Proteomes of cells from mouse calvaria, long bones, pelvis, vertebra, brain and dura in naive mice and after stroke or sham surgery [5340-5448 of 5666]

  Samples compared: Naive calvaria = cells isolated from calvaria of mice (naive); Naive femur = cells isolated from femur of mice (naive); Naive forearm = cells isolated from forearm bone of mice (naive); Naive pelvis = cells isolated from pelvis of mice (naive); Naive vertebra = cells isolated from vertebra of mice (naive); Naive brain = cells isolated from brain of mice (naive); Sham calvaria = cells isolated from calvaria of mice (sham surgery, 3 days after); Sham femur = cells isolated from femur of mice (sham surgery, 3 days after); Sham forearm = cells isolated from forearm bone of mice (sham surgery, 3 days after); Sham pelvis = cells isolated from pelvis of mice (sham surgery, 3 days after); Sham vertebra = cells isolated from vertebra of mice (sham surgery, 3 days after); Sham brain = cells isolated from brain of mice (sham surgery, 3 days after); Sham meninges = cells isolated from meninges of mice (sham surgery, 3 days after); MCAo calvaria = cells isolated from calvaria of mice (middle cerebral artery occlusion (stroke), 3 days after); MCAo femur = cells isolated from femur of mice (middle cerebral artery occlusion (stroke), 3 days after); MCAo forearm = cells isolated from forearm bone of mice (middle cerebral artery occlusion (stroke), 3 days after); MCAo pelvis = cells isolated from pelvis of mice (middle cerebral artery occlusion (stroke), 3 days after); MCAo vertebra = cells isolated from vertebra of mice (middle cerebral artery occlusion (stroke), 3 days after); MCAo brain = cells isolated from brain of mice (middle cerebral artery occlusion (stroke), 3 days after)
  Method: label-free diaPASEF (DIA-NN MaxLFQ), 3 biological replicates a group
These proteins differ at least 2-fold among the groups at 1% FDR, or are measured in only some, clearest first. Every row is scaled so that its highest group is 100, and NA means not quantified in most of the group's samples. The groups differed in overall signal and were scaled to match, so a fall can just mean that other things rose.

symbol	protein_name	Naive calvaria	Naive femur	Naive forearm	Naive pelvis	Naive vertebra	Naive brain	Sham calvaria	Sham femur	Sham forearm	Sham pelvis	Sham vertebra	Sham brain	Sham meninges	MCAo calvaria	MCAo femur	MCAo forearm	MCAo pelvis	MCAo vertebra	MCAo brain
Fat4	Protocadherin Fat 4	NA	NA	NA	NA	NA	NA	100	NA	NA	NA	NA	NA	NA	NA	NA	NA	NA	49	NA
Appl2	DCC-interacting protein 13-beta	NA	44	68	NA	31	100	NA	39	NA	36	29	45	NA	NA	NA	NA	NA	NA	50
Fmo5	Flavin-containing monooxygenase 5	70	45	50	57	59	NA	100	63	62	66	72	NA	52	66	60	55	58	68	NA
Aars1	Alanine--tRNA ligase, cytoplasmic	76	74	74	74	64	96	56	70	60	57	62	99	47	82	59	85	85	69	100
Med13l	Mediator of RNA polymerase II transcription subunit 13-like	NA	51	NA	NA	NA	NA	NA	100	73	51	NA	NA	NA	62	NA	45	30	NA	NA
Clec1b	C-type lectin domain family 1 member B	56	63	56	53	60	NA	100	52	65	57	59	NA	NA	NA	88	68	49	56	NA
Preb	Guanine nucleotide-exchange factor SEC12	65	45	52	50	73	75	51	64	55	63	69	55	48	53	100	55	67	74	44
Gvin1	Interferon-induced very large GTPase 1	82	63	75	70	62	86	50	70	57	71	58	NA	NA	100	93	80	88	79	49
Hook1	Protein Hook homolog 1	NA	NA	NA	NA	NA	69	NA	NA	NA	NA	NA	64	NA	NA	NA	NA	NA	NA	100
Nudt22	Uridine diphosphate glucose pyrophosphatase NUDT22	NA	52	95	100	90	NA	NA	77	75	59	44	NA	NA	NA	NA	51	45	NA	NA
Cetn3	Centrin-3	100	85	71	68	57	NA	NA	94	90	97	70	45	NA	NA	NA	59	68	48	89
Psph	Phosphoserine phosphatase	92	62	68	79	57	75	100	50	57	57	48	67	52	62	68	81	66	60	74
Tnik	Traf2 and NCK-interacting protein kinase	NA	NA	NA	NA	NA	73	NA	NA	NA	NA	NA	69	NA	NA	NA	NA	NA	NA	100
Bcl2l11	Bcl-2-like protein 11	NA	96	95	82	63	NA	NA	64	83	100	52	NA	NA	NA	88	58	68	48	NA
Nfe2	Transcription factor NF-E2 45 kDa subunit	NA	79	60	66	58	NA	NA	100	63	88	54	NA	NA	NA	NA	54	54	49	NA
Pex5	Peroxisomal targeting signal 1 receptor	86	69	68	65	70	100	NA	59	56	60	63	65	NA	54	NA	64	61	46	100
Begain	Brain-enriched guanylate kinase-associated protein	NA	NA	NA	NA	41	26	NA	NA	NA	NA	15	47	NA	NA	NA	38	100	NA	39
Kndc1	Kinase non-catalytic C-lobe domain-containing protein 1	NA	38	37	34	32	NA	NA	40	57	40	41	NA	NA	NA	NA	NA	100	52	39
Tab2	TGF-beta-activated kinase 1 and MAP3K7-binding protein 2	NA	NA	44	60	84	53	NA	32	NA	NA	NA	NA	NA	NA	50	56	59	100	43
Q8R092	Protein C1orf43 homolog	NA	NA	NA	NA	NA	65	NA	NA	NA	NA	51	100	NA	NA	NA	NA	NA	NA	68
Ptgr2	Prostaglandin reductase 2	45	88	83	77	77	62	50	76	71	64	71	89	NA	79	55	79	77	84	100
Mrpl15	Large ribosomal subunit protein uL15m	54	78	70	70	84	77	NA	67	66	100	76	69	NA	47	64	65	66	84	47
Samd9l	Sterile alpha motif domain-containing protein 9-like	64	85	78	74	58	NA	80	80	100	96	97	NA	NA	89	94	92	84	69	55
Stk32c	Serine/threonine-protein kinase 32C	NA	NA	NA	NA	NA	100	NA	NA	NA	NA	NA	71	NA	NA	NA	NA	NA	NA	69
Wapl	Wings apart-like protein homolog	68	61	55	57	42	NA	100	60	66	56	53	NA	NA	58	60	60	52	48	NA
Tomm34	Mitochondrial import receptor subunit TOM34	74	100	93	84	77	55	45	94	97	98	84	66	NA	91	89	95	85	69	73
Ap3s1	AP-3 complex subunit sigma-1	68	70	53	58	57	74	40	83	81	72	41	69	NA	81	44	78	74	60	100
Safb2	Scaffold attachment factor B2	53	74	64	54	57	NA	57	94	100	85	70	37	75	54	79	55	44	47	NA
Cyp4f3	Cytochrome P450 4F3	NA	NA	NA	NA	24	NA	NA	25	35	NA	39	NA	NA	NA	100	37	41	49	NA
Sez6l2	Seizure 6-like protein 2	NA	NA	NA	NA	NA	66	NA	NA	NA	NA	NA	74	NA	NA	NA	NA	NA	NA	100
Slc17a7	Vesicular glutamate transporter 1	NA	NA	NA	NA	NA	51	NA	NA	NA	NA	NA	100	NA	NA	NA	NA	NA	NA	49
Ddx46	Probable ATP-dependent RNA helicase DDX46	71	83	77	81	72	NA	68	86	74	70	69	27	62	96	100	91	93	78	NA
Rab31	Ras-related protein Rab-31	54	57	60	61	60	69	75	49	61	74	66	57	NA	68	100	77	78	66	77
Dnal1	Dynein axonemal light chain 1	NA	NA	NA	NA	NA	96	NA	47	NA	NA	NA	80	NA	NA	NA	NA	NA	NA	100
Ncan	Neurocan core protein	NA	NA	NA	NA	NA	66	NA	NA	NA	NA	NA	94	NA	NA	NA	NA	NA	NA	100
Map6d1	MAP6 domain-containing protein 1	NA	NA	NA	NA	NA	40	NA	NA	NA	NA	NA	82	NA	NA	NA	NA	NA	NA	100
Slc25a31	ADP/ATP translocase 4	NA	34	NA	NA	81	50	NA	NA	36	38	100	29	NA	NA	NA	NA	NA	34	30
Cog2	Conserved oligomeric Golgi complex subunit 2	53	72	68	100	75	NA	NA	87	83	87	63	NA	NA	NA	93	52	64	48	NA
Rbm28	RNA-binding protein 28	56	49	57	53	61	NA	NA	73	74	66	57	NA	NA	NA	100	59	80	48	NA
Mrpl9	Large ribosomal subunit protein bL9m	53	54	51	54	77	86	61	54	48	52	78	77	NA	NA	100	69	49	97	78
Tipin	TIMELESS-interacting protein	NA	54	41	44	33	NA	100	48	60	54	44	NA	NA	NA	52	45	46	NA	NA
Ca14	Carbonic anhydrase 14	NA	NA	NA	NA	NA	45	NA	NA	NA	NA	39	58	100	NA	NA	NA	NA	NA	67
Dmwd	Dystrophia myotonica WD repeat-containing protein	NA	NA	NA	NA	NA	61	NA	NA	NA	NA	NA	100	NA	NA	NA	NA	NA	NA	70
Synrg	Synergin gamma	55	62	57	64	50	60	NA	49	50	47	43	88	NA	NA	44	44	46	NA	100
Blmh	Bleomycin hydrolase	77	52	63	56	48	84	100	74	71	68	65	100	82	69	73	71	68	65	85
Arhgap30	Rho GTPase-activating protein 30	61	65	61	72	53	NA	100	66	57	65	50	NA	NA	60	64	65	65	66	NA
Jakmip2	Janus kinase and microtubule-interacting protein 2	64	68	94	NA	65	92	NA	NA	NA	80	51	92	NA	NA	NA	NA	76	NA	100
Rraga	Ras-related GTP-binding protein A	77	86	78	93	93	100	NA	52	49	50	59	78	90	NA	74	55	58	82	79
Lama3	Laminin subunit alpha-3	NA	100	NA	NA	66	53	NA	36	NA	NA	NA	NA	NA	NA	NA	NA	NA	NA	59
Abca13	ATP-binding cassette sub-family A member 13	NA	55	55	60	64	83	NA	51	56	74	58	100	NA	68	59	53	58	49	82
Ranbp9	Ran-binding protein 9	50	83	73	76	63	100	55	61	58	62	55	85	NA	76	68	66	70	75	81
Sgtb	Small glutamine-rich tetratricopeptide repeat-containing protein beta	NA	NA	NA	NA	NA	55	NA	NA	NA	NA	NA	85	NA	NA	NA	NA	NA	NA	100
Top2a	DNA topoisomerase 2-alpha	81	71	70	71	60	NA	44	92	91	73	68	NA	NA	69	71	100	80	66	NA
Cspg5	Chondroitin sulfate proteoglycan 5	NA	NA	NA	NA	NA	47	NA	NA	NA	NA	NA	52	NA	NA	NA	NA	NA	NA	100
Chtf18	Chromosome transmission fidelity protein 18 homolog	NA	98	91	100	74	NA	NA	52	73	48	49	NA	NA	NA	49	74	86	66	NA
Ctdp1	RNA polymerase II subunit A C-terminal domain phosphatase	57	52	43	44	39	NA	47	53	45	42	38	38	NA	100	39	42	49	42	NA
Kpna1	Importin subunit alpha-5	NA	73	57	81	57	49	NA	79	61	78	55	100	NA	NA	NA	84	63	58	79
Syk	Tyrosine-protein kinase SYK	92	59	67	66	60	NA	99	70	61	64	68	NA	NA	100	81	70	74	75	NA
Asphd1	Aspartate beta-hydroxylase domain-containing protein 1	NA	NA	NA	NA	NA	55	NA	NA	NA	NA	100	82	NA	NA	NA	NA	NA	NA	62
Slc7a14	Solute carrier family 7 member 14	NA	NA	NA	NA	NA	68	NA	NA	NA	NA	NA	100	NA	NA	NA	NA	NA	NA	61
Ppp1r1a	Protein phosphatase 1 regulatory subunit 1A	NA	NA	NA	NA	NA	40	NA	NA	NA	NA	NA	65	NA	NA	NA	NA	NA	NA	100
Tcf3	Transcription factor E2-alpha	NA	80	100	76	52	NA	NA	48	59	60	55	NA	NA	NA	NA	90	NA	NA	NA
Usp8	Ubiquitin carboxyl-terminal hydrolase 8	NA	98	68	81	79	71	50	100	85	96	65	62	NA	68	93	83	80	66	70
Ace2	Angiotensin-converting enzyme 2	NA	100	51	71	NA	NA	NA	56	66	50	52	NA	NA	NA	NA	NA	NA	NA	NA
Ggh	Gamma-glutamyl hydrolase	85	75	82	80	70	NA	81	69	78	89	100	NA	54	75	92	86	97	86	NA
Zfr	Zinc finger RNA-binding protein	89	56	64	53	56	NA	100	62	67	53	54	NA	NA	NA	91	58	53	53	NA
Mcm2	DNA replication licensing factor MCM2	82	90	80	83	67	NA	67	100	92	82	68	NA	NA	87	59	85	78	63	NA
Zfyve26	Zinc finger FYVE domain-containing protein 26	81	60	51	65	54	NA	90	51	51	46	50	NA	NA	100	55	58	61	72	NA
Slain2	SLAIN motif-containing protein 2	NA	92	84	95	73	NA	NA	92	100	89	59	51	NA	NA	96	63	67	50	100
Tmem132a	Transmembrane protein 132A	NA	NA	NA	NA	NA	50	NA	NA	NA	100	NA	56	NA	NA	NA	NA	NA	NA	51
Syap1	Synapse-associated protein 1	66	98	86	87	84	62	56	100	88	83	62	85	NA	60	74	81	67	50	100
Robo2	Roundabout homolog 2	NA	NA	NA	NA	NA	85	52	NA	NA	NA	NA	100	NA	NA	NA	NA	NA	NA	83
Fam91a1	Protein FAM91A1	NA	64	51	68	NA	78	NA	71	86	100	70	70	NA	NA	NA	54	30	NA	53
Wdr54	WD repeat-containing protein 54	NA	NA	NA	NA	NA	100	NA	NA	NA	NA	NA	57	NA	NA	NA	NA	NA	NA	59
Otud5	OTU domain-containing protein 5	87	100	70	88	62	NA	NA	82	66	62	58	NA	NA	NA	92	63	53	55	NA
Galnt1	Polypeptide N-acetylgalactosaminyltransferase 1	61	54	46	55	45	NA	100	64	55	61	50	NA	61	59	52	43	57	51	NA
Serpina3m	Serine protease inhibitor A3M	65	71	91	77	100	NA	NA	62	61	57	38	NA	NA	NA	54	43	42	52	NA
Stk10	Serine/threonine-protein kinase 10	54	67	62	60	54	NA	71	82	100	84	82	NA	NA	64	79	100	79	59	NA
Dpp10	Inactive dipeptidyl peptidase 10	NA	NA	NA	NA	NA	100	NA	NA	NA	NA	NA	78	NA	NA	NA	NA	NA	NA	98
Hck	Tyrosine-protein kinase HCK	60	52	64	56	55	NA	91	87	82	81	84	NA	NA	83	94	100	80	85	NA
Sh3tc1	SH3 domain and tetratricopeptide repeats 1	NA	54	NA	58	42	NA	NA	NA	NA	100	NA	NA	NA	42	23	67	49	41	NA
Serpina1b/Serpina1c/Serpina1d/…	Alpha-1-antitrypsin 1-2	51	65	48	64	100	NA	65	89	53	42	73	NA	68	96	68	60	55	89	NA
Scg5	Neuroendocrine protein 7B2	NA	NA	NA	NA	NA	55	NA	NA	NA	NA	NA	97	NA	NA	NA	NA	NA	NA	100
Kif15	Kinesin-like protein KIF15	56	84	74	71	58	NA	100	76	73	70	60	NA	NA	74	74	72	59	56	NA
Fstl5	Follistatin-related protein 5	75	NA	NA	34	NA	NA	NA	77	NA	NA	NA	NA	NA	100	NA	63	88	89	NA
Hspb8	Heat shock protein beta-8	NA	NA	NA	NA	98	NA	NA	NA	NA	NA	59	NA	61	NA	NA	NA	NA	100	NA
Rasl10b	Ras-like protein family member 10B	46	90	77	88	69	NA	NA	63	52	58	42	NA	NA	NA	45	90	100	60	NA
Mras	Ras-related protein M-Ras	NA	NA	NA	NA	NA	100	NA	NA	NA	NA	NA	53	NA	NA	NA	NA	NA	NA	96
Slc38a3	Sodium-coupled neutral amino acid transporter 3	NA	NA	NA	NA	NA	100	NA	NA	NA	NA	NA	46	NA	NA	NA	NA	NA	NA	51
Jph2	Junctophilin-2	NA	NA	NA	NA	82	52	NA	NA	42	30	83	NA	NA	NA	NA	100	NA	78	NA
Romo1	Reactive oxygen species modulator 1	NA	NA	NA	NA	68	100	NA	79	69	55	NA	45	NA	NA	NA	NA	NA	41	50
Cks2	Cyclin-dependent kinases regulatory subunit 2	58	100	68	81	51	NA	65	62	80	64	63	NA	NA	NA	37	77	63	54	NA
Nsg2	Neuronal vesicle trafficking-associated protein 2	NA	NA	NA	NA	NA	45	NA	NA	NA	NA	NA	100	NA	NA	NA	NA	NA	NA	59
Myrip	Rab effector MyRIP	NA	NA	NA	NA	NA	68	NA	NA	NA	NA	NA	43	NA	NA	NA	NA	NA	NA	100
Nagpa	N-acetylglucosamine-1-phosphodiester alpha-N-acetylglucosaminidase	NA	63	53	73	51	NA	NA	59	56	56	45	NA	NA	NA	81	86	100	58	NA
Scn3b	Sodium channel regulatory subunit beta-3	NA	NA	NA	NA	NA	48	NA	NA	NA	NA	NA	44	NA	NA	NA	NA	NA	NA	100
Olfm4	Olfactomedin-4	88	59	51	74	63	NA	91	76	67	80	88	NA	NA	85	55	78	100	91	NA
Kif1a	Kinesin-like protein KIF1A	NA	NA	NA	NA	NA	91	NA	NA	NA	NA	28	100	NA	NA	NA	NA	NA	NA	71
Ngef	Ephexin-1	NA	NA	NA	NA	NA	100	NA	NA	NA	NA	NA	97	NA	NA	NA	NA	NA	NA	70
Pcyt1a	Choline-phosphate cytidylyltransferase A	55	91	76	83	71	83	73	100	97	84	81	NA	NA	92	60	87	81	57	NA
Gria1	Glutamate receptor 1	NA	NA	NA	NA	NA	82	NA	NA	NA	NA	NA	100	NA	NA	NA	NA	NA	NA	64
Sardh	Sarcosine dehydrogenase, mitochondrial	NA	NA	NA	NA	NA	45	NA	NA	NA	NA	40	41	100	NA	NA	26	NA	67	38
Zc3hav1	Zinc finger CCCH-type antiviral protein 1	75	71	68	72	63	NA	100	84	92	79	75	NA	NA	89	73	76	72	64	NA
Chrac1	Chromatin accessibility complex protein 1	41	75	96	96	88	NA	NA	94	44	79	55	NA	NA	NA	100	66	91	67	NA
Gad1	Glutamate decarboxylase 1	NA	NA	NA	NA	NA	86	NA	NA	NA	NA	NA	100	NA	NA	NA	NA	NA	NA	58
Nipbl	Nipped-B-like protein	33	47	48	50	48	NA	NA	50	46	43	42	60	100	46	39	51	46	56	NA
Epm2aip1	EPM2A-interacting protein 1	NA	NA	NA	NA	NA	100	NA	NA	NA	NA	NA	66	NA	NA	NA	NA	NA	NA	63
Ints12	Integrator complex subunit 12	NA	37	37	30	40	NA	NA	32	56	25	39	NA	NA	NA	100	37	22	40	NA
Tspo	Translocator protein	NA	NA	NA	NA	49	NA	NA	NA	NA	NA	47	NA	NA	77	NA	NA	37	100	NA